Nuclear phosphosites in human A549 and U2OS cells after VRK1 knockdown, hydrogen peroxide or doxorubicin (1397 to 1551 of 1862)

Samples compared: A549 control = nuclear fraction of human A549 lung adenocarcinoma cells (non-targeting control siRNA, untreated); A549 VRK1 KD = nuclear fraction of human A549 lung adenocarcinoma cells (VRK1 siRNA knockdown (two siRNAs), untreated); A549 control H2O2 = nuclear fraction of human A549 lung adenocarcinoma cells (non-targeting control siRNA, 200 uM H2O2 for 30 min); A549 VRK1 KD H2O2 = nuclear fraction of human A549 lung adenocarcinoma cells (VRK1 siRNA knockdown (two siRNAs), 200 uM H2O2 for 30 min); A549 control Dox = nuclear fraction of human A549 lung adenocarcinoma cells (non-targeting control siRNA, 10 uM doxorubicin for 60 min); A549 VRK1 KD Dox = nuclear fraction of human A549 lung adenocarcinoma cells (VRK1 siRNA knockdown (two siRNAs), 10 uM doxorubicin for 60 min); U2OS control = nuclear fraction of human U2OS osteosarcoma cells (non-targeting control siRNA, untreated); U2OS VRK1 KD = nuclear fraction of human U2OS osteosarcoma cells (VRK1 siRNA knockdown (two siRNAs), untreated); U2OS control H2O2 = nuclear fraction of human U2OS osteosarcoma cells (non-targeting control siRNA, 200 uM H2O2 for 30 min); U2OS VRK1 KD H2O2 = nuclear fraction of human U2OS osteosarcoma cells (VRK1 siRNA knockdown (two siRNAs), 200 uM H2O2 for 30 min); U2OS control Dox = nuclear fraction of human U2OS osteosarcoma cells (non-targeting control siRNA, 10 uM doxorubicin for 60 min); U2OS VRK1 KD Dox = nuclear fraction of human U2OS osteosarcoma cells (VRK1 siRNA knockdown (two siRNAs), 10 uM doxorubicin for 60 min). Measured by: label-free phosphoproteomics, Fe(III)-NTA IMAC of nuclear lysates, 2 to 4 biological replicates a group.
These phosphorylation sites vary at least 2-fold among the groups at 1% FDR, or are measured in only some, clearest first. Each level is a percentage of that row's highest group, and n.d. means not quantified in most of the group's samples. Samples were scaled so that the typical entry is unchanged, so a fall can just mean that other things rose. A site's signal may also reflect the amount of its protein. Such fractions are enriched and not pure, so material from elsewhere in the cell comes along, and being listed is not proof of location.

Gene name	Residue	Accession	A549 control	A549 VRK1 KD	A549 control H2O2	A549 VRK1 KD H2O2	A549 control Dox	A549 VRK1 KD Dox	U2OS control	U2OS VRK1 KD	U2OS control H2O2	U2OS VRK1 KD H2O2	U2OS control Dox	U2OS VRK1 KD Dox
NIPBL	S274	Q6KC79	100	97	90	99	62	77	52	62	58	77	43	66
AHNAK	S5752	Q09666	42	n.d.	30	n.d.	26	27	51	46	44	62	66	100
LUZP1	S659	Q86V48	100	62	62	46	50	34	82	58	68	54	53	40
EGFR	Y1197	P00533	n.d.	n.d.	100	61	53	38	n.d.	n.d.	22	n.d.	n.d.	n.d.
ENAH	T489	Q8N8S7	49	45	29	26	37	35	41	28	48	30	100	94
PHF2	S882	O75151	85	59	86	50	100	77	75	61	59	47	61	33
FCHO2	S488	Q0JRZ9	59	49	47	52	70	100	35	n.d.	50	25	43	60
NFIB	S328	O00712	63	57	77	64	53	34	92	100	88	98	78	64
CCDC9	S521	Q9Y3X0	53	67	81	100	36	n.d.	25	n.d.	n.d.	n.d.	n.d.	n.d.
NHS	T332	Q6T4R5	42	75	64	100	77	92	30	34	31	n.d.	n.d.	42
CREBBP	S2063	Q92793	100	59	66	51	51	27	n.d.	n.d.	n.d.	n.d.	n.d.	n.d.
TMPO	T74	P42166	70	68	90	64	100	52	50	38	46	40	38	27
ATXN2	S624	Q99700	77	86	54	77	100	95	39	41	33	40	42	58
MCM2	S26	P49736	35	n.d.	n.d.	n.d.	44	n.d.	75	100	83	92	83	97
RPS2	S264	P15880	58	91	50	59	71	100	25	30	27	28	42	62
ZBTB17	S120	Q13105	56	42	n.d.	n.d.	n.d.	42	80	100	82	94	79	84
CHAMP1	S476	Q96JM3	69	45	58	41	55	55	98	100	91	83	93	83
SF3B1	T257	O75533	83	75	84	77	27	27	100	97	100	96	87	87
RBM12B	S250 and/or S254	Q8IXT5	24	35	38	41	41	37	69	100	62	87	51	44
PAXBP1	S191	Q9Y5B6	30	56	64	66	58	48	82	80	89	100	69	78
CHMP3	S200	Q9Y3E7	62	61	85	70	100	76	47	37	23	40	47	38
SF3B1	T273	O75533	83	75	84	77	27	47	100	97	100	96	87	87
POLR1G	S136	O15446	66	87	100	98	89	100	61	43	59	43	61	55
NOP56	S569	O00567	44	62	67	65	100	77	47	37	38	26	48	31
ANTXR1	S563	Q9H6X2	n.d.	n.d.	100	96	97	n.d.	48	50	47	49	n.d.	30
ANKHD1	S1679	Q8IWZ3	77	86	74	91	75	100	27	42	41	n.d.	44	n.d.
MAP1B	S1819	P46821	69	33	59	37	70	63	66	69	55	56	100	100
LIMA1	S692	Q9UHB6	51	62	42	64	31	55	46	61	57	100	55	83
HNRNPA1	S360	P09651	42	42	26	52	34	n.d.	36	54	65	100	38	55
SRRM2	S2407 and/or T2409	Q9UQ35	100	62	81	65	70	65	47	34	54	40	51	39
SF3B1	T278	O75533	83	75	84	77	27	47	100	96	100	96	87	87
RFTN1	S199	Q14699	n.d.	43	n.d.	27	33	22	51	83	39	100	58	82
KIAA1671	S1800	Q9BY89	n.d.	n.d.	n.d.	n.d.	n.d.	n.d.	32	44	n.d.	n.d.	67	100
LARP4B	T518	Q92615	100	72	47	39	56	47	25	n.d.	n.d.	n.d.	n.d.	n.d.
MPHOSPH10	S167	O00566	42	36	46	44	48	62	43	48	57	61	65	100
ARID1A	S363	O14497	41	49	54	51	60	60	76	94	69	91	85	100
RFC1	T506	P35251	27	40	27	32	51	48	56	59	77	91	100	95
SETX	S956	Q7Z333	n.d.	n.d.	46	44	39	32	32	39	100	100	75	64
ATAD5	S602	Q96QE3	29	n.d.	75	90	100	98	36	n.d.	52	71	41	n.d.
ITPRID2	S759	P28290	38	89	64	100	48	77	30	41	39	48	36	48
ATRX	S33	P46100	84	99	100	86	61	50	56	38	n.d.	n.d.	n.d.	n.d.
ARID4A	S863	P29374	26	n.d.	38	n.d.	33	30	92	95	100	90	81	n.d.
INCENP	S312	Q9NQS7	38	45	33	42	83	85	57	55	52	64	100	98
GATAD2B	S486	Q8WXI9	45	40	63	56	100	81	56	54	55	62	96	92
HNRNPD	S83	Q14103	23	26	32	23	27	27	95	100	74	77	63	49
DBN1	S7	Q16643	35	56	39	50	26	43	96	100	84	97	93	86
GPRC5C	T423	Q9NQ84	29	100	72	89	68	87	n.d.	41	36	36	46	n.d.
SPEN	S623	Q96T58	38	30	100	70	57	43	29	32	48	54	34	31
PRPF40B	S832	Q6NWY9	28	39	38	36	34	34	93	100	62	77	61	66
TMPO	T208	P42167	66	75	90	66	100	61	25	27	23	31	35	26
RRBP1	S615	Q9P2E9	78	100	71	92	66	71	45	63	37	57	46	43
MLPH	S266	Q9BV36	35	96	62	100	48	58	28	28	25	30	n.d.	n.d.
SMARCC1	T335	Q92922	n.d.	n.d.	n.d.	33	28	n.d.	62	59	73	100	56	67
ZNF185	S469	O15231	93	36	52	38	33	34	n.d.	n.d.	100	76	64	93
EIF3J	S11	O75822	100	86	53	81	24	89	37	38	27	33	44	53
HNRNPD	S80	Q14103	25	25	32	23	28	25	95	100	74	77	63	49
LAMTOR1	S27	Q6IAA8	55	91	57	100	40	77	71	95	53	87	40	52
RERE	S1266	Q9P2R6	28	29	34	33	100	78	31	39	31	43	62	77
ESF1	S153	Q9H501	37	73	52	86	38	66	82	100	81	97	60	51
CDCA8	S219	Q53HL2	30	46	38	52	41	39	89	100	71	84	58	43
MICALL2	S247	Q8IY33	46	36	33	30	41	39	n.d.	100	72	69	57	n.d.
CIZ1	S838	Q9ULV3	76	63	45	40	31	38	86	100	84	76	73	67
EPB41L1	S544	Q9H4G0	61	47	23	38	100	53	n.d.	n.d.	n.d.	n.d.	n.d.	n.d.
KANSL1	S1045	Q7Z3B3	54	42	54	n.d.	39	42	100	86	82	93	58	55
POLR2A	S1917	P24928	72	75	82	80	29	n.d.	95	98	100	91	67	77
GPRIN1	S615	Q7Z2K8	47	n.d.	n.d.	n.d.	25	n.d.	61	100	52	77	65	83
ARHGAP21	S459	Q5T5U3	100	79	68	83	96	97	35	65	n.d.	42	27	n.d.
FLNA	S1084	P21333	48	37	45	39	53	46	100	88	82	90	91	82
PKP4	Y415	Q99569	100	75	73	72	81	65	68	49	64	44	46	39
QSER1	S615	Q2KHR3	31	n.d.	n.d.	n.d.	27	43	33	44	52	59	62	100
HNRNPA1	S364	P09651	44	59	54	71	45	30	53	58	72	100	57	59
NDE1	S306	Q9NXR1	24	n.d.	n.d.	n.d.	n.d.	26	34	45	56	64	73	100
AHNAK	S176	Q09666	100	49	n.d.	64	n.d.	73	30	26	27	43	47	62
TRA2B	S37	P62995	n.d.	n.d.	100	n.d.	n.d.	n.d.	n.d.	36	66	n.d.	n.d.	n.d.
ZNF428	T108	Q96B54	24	n.d.	n.d.	n.d.	47	59	n.d.	n.d.	n.d.	n.d.	100	94
HNRNPD	S82	Q14103	54	43	57	45	51	38	79	80	100	100	95	94
PPP1R10	S591	Q96QC0	29	31	39	33	100	65	34	33	26	n.d.	61	35
ZC3HC1	S321	Q86WB0	96	77	100	75	93	98	46	41	45	23	82	79
CENPF	S1255	P49454	n.d.	n.d.	n.d.	n.d.	29	26	n.d.	n.d.	38	28	100	88
CCDC9	S80	Q9Y3X0	88	97	100	92	34	52	43	48	42	n.d.	n.d.	n.d.
YJU2	S211 and/or S213	Q9BW85	100	83	99	96	35	n.d.	76	68	88	79	57	68
LMO7	S1423	Q8WWI1	63	67	100	87	80	51	51	57	59	46	36	30
HNRNPM	S575	P52272	41	52	41	51	73	70	75	82	78	90	94	100
SIN3A	S860	Q96ST3	32	73	47	45	53	43	100	90	84	77	55	70
PLEKHA5	S140	Q9HAU0	90	71	32	58	70	100	n.d.	26	37	29	32	60
AAK1	S637	Q2M2I8	41	31	26	34	42	54	42	41	53	64	83	100
IGF2BP2	S164	Q9Y6M1	31	33	n.d.	n.d.	24	n.d.	93	100	97	61	67	89
ZC3H14	S409	Q6PJT7	31	41	43	41	30	29	86	100	67	75	58	56
RRBP1	S1277	Q9P2E9	96	100	73	92	58	82	49	47	40	44	43	52
EDC4	S723	Q6P2E9	84	100	61	71	49	60	49	31	42	29	44	29
G3BP1	S232	Q13283	100	91	66	70	74	89	55	43	46	37	55	58
SIPA1L3	S1547	O60292	93	83	93	97	100	89	37	n.d.	39	n.d.	n.d.	n.d.
MKI67	S2105	P46013	59	91	80	96	84	100	63	54	60	74	30	42
UBAP2L	S605	Q14157	100	71	53	56	63	92	42	36	37	31	54	56
ANLN	S295	Q9NQW6	31	35	28	33	47	58	68	73	73	97	72	100
UBAP2L	S467	Q14157	100	84	67	77	68	100	49	47	37	38	48	56
DDX46	S804	Q7L014	88	82	100	77	73	49	60	47	50	45	48	27
PRKCI	T412	P41743	n.d.	n.d.	n.d.	28	n.d.	31	90	74	70	76	91	100
TASOR2	S1172	Q5VWN6	40	48	59	57	39	45	61	79	96	100	74	69
DNMT1	S954	P26358	29	52	41	49	43	53	73	94	73	100	68	79
MDC1	S793	Q14676	25	32	54	n.d.	35	49	100	81	100	97	91	84
ZC3H4	S1269 and/or S1275	Q9UPT8	100	70	55	58	78	96	50	43	45	35	75	83
USP10	S226	Q14694	95	74	76	72	85	100	34	n.d.	n.d.	n.d.	39	n.d.
ATRX	S213	P46100	81	75	77	76	100	76	29	n.d.	27	n.d.	27	n.d.
PUF60	T314	Q9UHX1	25	58	100	67	40	34	46	36	60	68	54	55
MYO18A	S1998 and/or S2002	Q92614	100	84	72	98	81	98	41	45	39	39	45	52
ARHGAP23	S623	Q9P227	34	n.d.	33	30	46	36	64	75	75	100	51	66
TP53BP1	S398	Q12888	n.d.	n.d.	40	33	50	42	48	48	83	73	100	83
PARN	S557	O95453	55	48	97	97	57	55	31	36	59	100	42	47
ZMYND8	S462 and/or S465	Q9ULU4	79	n.d.	50	44	53	70	27	n.d.	n.d.	n.d.	88	100
LMNA	S301	P02545	84	85	89	100	79	96	37	41	48	54	43	55
RRP12	T77	Q5JTH9	35	66	100	88	57	43	29	25	51	54	31	n.d.
EPB41L1	S540	Q9H4G0	69	51	25	41	100	57	n.d.	n.d.	n.d.	n.d.	n.d.	n.d.
ACD	S339	Q96AP0	66	49	58	56	50	46	72	76	82	84	82	100
PALS1	Y243	Q8N3R9	96	100	97	95	82	85	53	48	66	49	56	30
MAP1B	S1265	P46821	80	33	51	29	62	56	49	44	44	42	95	100
BAIAP2L1	S331	Q9UHR4	100	88	65	77	58	66	55	48	27	43	55	64
LUZP1	T679	Q86V48	59	84	63	78	100	75	37	34	n.d.	37	34	35
TP53BP2	S698	Q13625	36	48	33	37	44	39	100	98	88	75	73	61
RPL12	S38	P30050	79	100	52	81	36	51	89	84	65	68	46	45
VIM	T458	P08670	38	n.d.	n.d.	31	29	35	67	73	84	100	n.d.	71
WDR33	S7	Q9C0J8	77	100	98	89	90	58	68	69	57	51	44	31
SMG9	S32	Q9H0W8	100	75	70	66	73	47	44	31	45	41	57	n.d.
MEPCE	S152	Q7L2J0	39	n.d.	56	43	81	67	30	n.d.	47	36	100	98
RFC1	S69 and/or S71	P35251	53	43	41	41	63	60	89	67	95	100	93	87
CASC3	S265	O15234	100	86	83	91	44	51	57	47	48	52	45	48
TASOR2	S1025	Q5VWN6	47	61	54	56	51	63	98	100	93	77	98	91
CWC22	S831	Q9HCG8	61	n.d.	87	71	100	82	32	n.d.	50	n.d.	n.d.	n.d.
CLK4	S138	Q9HAZ1	88	100	91	89	99	98	60	51	41	36	59	34
SUDS3	T244	Q9H7L9	n.d.	n.d.	n.d.	n.d.	35	30	54	52	86	100	62	83
RRN3	S170 and/or S172	Q9NYV6	31	36	n.d.	36	89	96	n.d.	n.d.	n.d.	n.d.	100	93
MPHOSPH8	S51	Q99549	100	78	91	87	87	93	46	42	57	45	63	58
KIAA1671	S402 and/or S404	Q9BY89	49	66	62	75	36	49	76	74	88	100	68	68
BYSL	S98	Q13895	100	78	80	75	49	50	72	66	67	68	41	35
SRRM2	T2599	Q9UQ35	69	100	49	66	42	93	58	42	55	39	34	26
FOXA1	S307	P55317	91	100	42	64	40	47	n.d.	n.d.	n.d.	n.d.	n.d.	n.d.
TRMT6	S305	Q9UJA5	44	47	36	48	100	81	36	44	36	40	49	41
MAP4	S280	P27816	75	27	58	27	65	46	82	84	73	66	73	100
NOP2	S67	P46087	33	92	59	100	69	81	72	63	57	59	63	27
SCAF11	S687	Q99590	31	n.d.	n.d.	n.d.	80	81	53	n.d.	53	64	100	92
ARID1A	S382	O14497	41	40	66	46	70	54	85	95	94	100	87	84
SUDS3	S234	Q9H7L9	55	54	52	51	46	46	87	98	76	87	80	100
CHAF1A	S772	Q13111	54	41	38	37	63	71	74	71	85	73	93	100
INTS1	S1142	Q8N201	n.d.	n.d.	26	n.d.	80	97	n.d.	n.d.	n.d.	n.d.	82	100
HNRNPL	S52	P14866	52	48	75	72	39	31	53	67	78	100	54	56
KMT2B	S821	Q9UMN6	94	81	81	61	100	71	49	35	54	40	60	48
LZTS3	S316	O60299	25	47	27	43	n.d.	39	81	82	66	78	99	100
MRE11	S688 and/or S689	P49959	93	64	60	62	100	91	32	26	36	38	55	72
PRRC2C	S1269	Q9Y520	96	100	64	84	75	98	36	n.d.	n.d.	n.d.	47	57
ZNF446	S137	Q9NWS9	100	87	88	72	70	68	52	44	40	38	50	37
RPRD2	T723	Q5VT52	27	64	55	48	100	96	89	73	60	49	96	89
INTS3	S995	Q68E01	54	61	29	52	45	52	100	54	45	n.d.	n.d.	n.d.
MTDH	T143	Q86UE4	65	100	61	88	90	77	n.d.	26	33	n.d.	n.d.	n.d.
ABLIM1	S655	O14639	36	31	43	34	52	30	60	65	63	62	100	71
CHAMP1	S405	Q96JM3	55	50	62	48	62	55	77	90	82	87	95	100